# Conditioned medium of mouse C2C12 myotubes under control, AICAR and insulin treatment

Differentiated C2C12 mouse myotubes were washed into serum-free medium and left untreated, or given the AMPK activator AICAR (0.5 mM) or insulin (10 nM) for 6 hours, after which the conditioned medium was analysed by label-free proteomics. AICAR is a nucleoside that cells convert into an AMP mimic, switching on AMP-activated protein kinase much as energy stress or exercise does. Insulin instead signals through its receptor and the PI3K–AKT pathway. Proteins found in the medium of such cultures include classically secreted factors alongside intracellular proteins released in vesicles or from damaged cells.

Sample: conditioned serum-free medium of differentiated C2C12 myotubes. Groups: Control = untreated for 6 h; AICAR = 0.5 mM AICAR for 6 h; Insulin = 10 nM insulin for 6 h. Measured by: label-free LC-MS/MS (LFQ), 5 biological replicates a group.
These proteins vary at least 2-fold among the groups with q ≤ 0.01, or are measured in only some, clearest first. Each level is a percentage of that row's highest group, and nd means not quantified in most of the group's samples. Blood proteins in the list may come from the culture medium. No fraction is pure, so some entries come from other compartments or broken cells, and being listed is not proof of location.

gene	protein_name	Control	AICAR	Insulin
Vegfa	Vascular endothelial growth factor A, long form	3	2	100
Fgf21	Fibroblast growth factor 21	16	13	100
Cst3	Cystatin-C	30	21	100
Cnbp	CCHC-type zinc finger nucleic acid binding protein	46	16	100
Igfbp4	Insulin-like growth factor-binding protein 4	25	16	100
Grn	Progranulin	24	19	100
Timp1	Metalloproteinase inhibitor 1	29	21	100
Bgn	Biglycan	39	23	100
Rbm3	RNA-binding protein 3	45	15	100
Ganab	Neutral alpha-glucosidase AB	31	100	27
Tmsb10	Thymosin beta-10	79	100	14
Ctsb	Cathepsin B	31	27	100
Efemp2	EGF-containing fibulin-like extracellular matrix protein 2	39	20	100
B2m	Beta-2-microglobulin	38	27	100
Nbl1	Neuroblastoma suppressor of tumorigenicity 1	30	9	100
Tmsb4x	Thymosin beta-4	71	100	22
Fbln5	Fibulin-5	26	20	100
Atp5if1	ATPase inhibitor, mitochondrial	17	22	100
Fstl1	Follistatin-related protein 1	41	26	100
Sod3	Extracellular superoxide dismutase [Cu-Zn]	35	22	100
Spock2	Testican-2	52	28	100
Prnp	Major prion protein	32	25	100
Atp6ap1	V-type proton ATPase subunit S1	39	28	100
P4ha1	Prolyl 4-hydroxylase subunit alpha-1	24	100	25
Psap	Prosaposin	37	35	100
Nucb1	Nucleobindin-1	42	38	100
Igfbp7	Insulin-like growth factor-binding protein 7	51	34	100
Timp2	Metalloproteinase inhibitor 2	35	26	100
Pdia3	Protein disulfide-isomerase A3	37	100	35
Megf10	Multiple epidermal growth factor-like domains protein 10	27	28	100
Col1a2	Collagen alpha-2(I) chain	77	41	100
Calu	Calumenin	27	33	100
Serpine1	Plasminogen activator inhibitor 1	23	38	100
Adam9	Disintegrin and metalloproteinase domain-containing protein 9	34	nd	100
Cst6	Cystatin E/M	21	24	100
Oaf	Out at first protein homolog	34	38	100
Igfbp5	Insulin-like growth factor-binding protein 5	50	36	100
Csf1	Macrophage colony-stimulating factor 1	26	25	100
Hyou1	Hypoxia up-regulated protein 1	37	100	44
Sparc	SPARC	45	32	100
Crip1	Cysteine-rich protein 1	100	32	80
Ahcy	Adenosylhomocysteinase	56	100	40
Plod3	Multifunctional procollagen lysine hydroxylase and glycosyltransferase LH3	37	100	40
P10404	MLV-related proviral Env polyprotein	33	28	100
Col3a1	Collagen alpha-1(III) chain	68	43	100
Gas1	Growth arrest-specific protein 1	48	36	100
Pcsk9	Proprotein convertase subtilisin/kexin type 9	38	43	100
Prcp	Lysosomal Pro-X carboxypeptidase	34	34	100
Islr	Immunoglobulin superfamily containing leucine-rich repeat protein	37	51	100
Pltp	Phospholipid transfer protein	50	43	100
Nid1	Nidogen-1	49	46	100
Dnajb11	DnaJ homolog subfamily B member 11	45	100	46
Tcn2	Transcobalamin-2	40	36	100
Axl	Tyrosine-protein kinase receptor UFO	26	41	100
Gsta2/Gsta1	Glutathione S-transferase A2	100	88	40
Ccn1	CCN family member 1	30	28	100
Cpe	Carboxypeptidase E	42	44	100
Cnpy2	Protein canopy homolog 2	51	29	100
Msln	Mesothelin	42	54	100
Nucb2	Nucleobindin-2	41	37	100
Clstn1	Calsyntenin-1	46	46	100
D1Pas1/Ddx3x	Putative ATP-dependent RNA helicase Pl10	100	79	42
Rnaset2	Ribonuclease T2	42	35	100
Serpinf1	Pigment epithelium-derived factor	53	48	100
Dbi	Acyl-CoA-binding protein	68	41	100
Myl4	Myosin light chain 4	46	52	100
Ctsd	Cathepsin D	47	48	100
C1ra/C1rb	Complement C1r-A subcomponent	50	42	100
Clta	Clathrin light chain A	35	nd	100
Sorcs2	VPS10 domain-containing receptor SorCS2	100	65	40
Txn2	Thioredoxin, mitochondrial	26	28	100
Cilp	Cartilage intermediate layer protein 1	100	47	58
Adamts4	A disintegrin and metalloproteinase with thrombospondin motifs 4	34	37	100
Tnnc1	Troponin C, slow skeletal and cardiac muscles	54	42	100
Stmn1	Stathmin	56	39	100
Prdx3	Thioredoxin-dependent peroxide reductase, mitochondrial	45	51	100
Fkbp10	Peptidyl-prolyl cis-trans isomerase FKBP10	43	100	71
Ggh	Gamma-glutamyl hydrolase	54	45	100
Crlf1	Cytokine receptor-like factor 1	66	42	100
A2BFA6		47	45	100
Igfbp6	Insulin-like growth factor-binding protein 6	62	44	100
Ldlr	Low-density lipoprotein receptor	39	61	100
Basp1	Brain acid soluble protein 1	100	66	40
Cdh2	Cadherin-2	35	37	100
Gsta4	Glutathione S-transferase A4	100	90	48
Txn	Thioredoxin	52	41	100
Hspa5	Endoplasmic reticulum chaperone BiP	48	100	57
Rcn2	Reticulocalbin-2	42	37	100
Tnnc2	Troponin C, skeletal muscle	43	52	100
Fst	Follistatin	58	45	100
Npc2	NPC intracellular cholesterol transporter 2	52	40	100
Tfpi	Tissue factor pathway inhibitor	51	32	100
Aldh3a1	Aldehyde dehydrogenase, dimeric NADP-preferring	100	65	43
Masp1	Mannan-binding lectin serine protease 1	45	39	100
Epb41l2	Band 4.1-like protein 2	100	43	44
Klhl41	Kelch-like protein 41	49	73	100
Rnase4	Ribonuclease 4	61	39	100
Nrp2	Neuropilin-2	66	48	100
Pros1	Vitamin K-dependent protein S	47	41	100
Pam	Peptidyl-glycine alpha-amidating monooxygenase	53	42	100
Col5a3	Collagen type V alpha 3 chain	45	38	100
Igf2	Insulin-like growth factor 2	44	43	100
Cdh13	Cadherin-13	54	50	100
Cp	Ceruloplasmin	56	49	100
Cd200	OX-2 membrane glycoprotein	63	44	100
Ssbp1	Single-stranded DNA-binding protein, mitochondrial	40	47	100
Adh7	All-trans-retinol dehydrogenase [NAD(+)] ADH7	100	55	40
Spp1	Osteopontin	71	43	100
Serping1	Plasma protease C1 inhibitor	72	49	100
Gm2a	Ganglioside GM2 activator	48	nd	100
Ptprk	Receptor-type tyrosine-protein phosphatase kappa	44	45	100
Lman2	Vesicular integral-membrane protein VIP36	47	64	100
Tagln2	Transgelin-2	100	59	49
Anp32a/Anp32c	Acidic leucine-rich nuclear phosphoprotein 32 family member A	100	78	49
Sema7a	Semaphorin-7A	48	77	100
C1qbp	Complement component 1 Q subcomponent-binding protein, mitochondrial	50	49	100
D17H6S56E-5	DNA segment, Chr 17, human D6S56E 5	59	46	100
Plod2	Procollagen-lysine,2-oxoglutarate 5-dioxygenase 2	48	100	57
Man2b1	Lysosomal alpha-mannosidase	51	48	100
Fam20c	Extracellular serine/threonine protein kinase FAM20C	62	47	100

Many of the proteins that peak in insulin-conditioned medium are classically secreted growth factors and binding proteins, such as Vegfa, Fgf21, Igfbp4 and Igfbp7, along with matrix and matricellular proteins like biglycan, fibulin-5 and Timp1. Igfbp4 and Igfbp7 are lowest in AICAR-treated medium. The rows peaking under AICAR instead include ER-resident folding enzymes (Pdia3, Ganab, P4ha1) and thymosins, which may reflect release of intracellular proteins rather than classical secretion.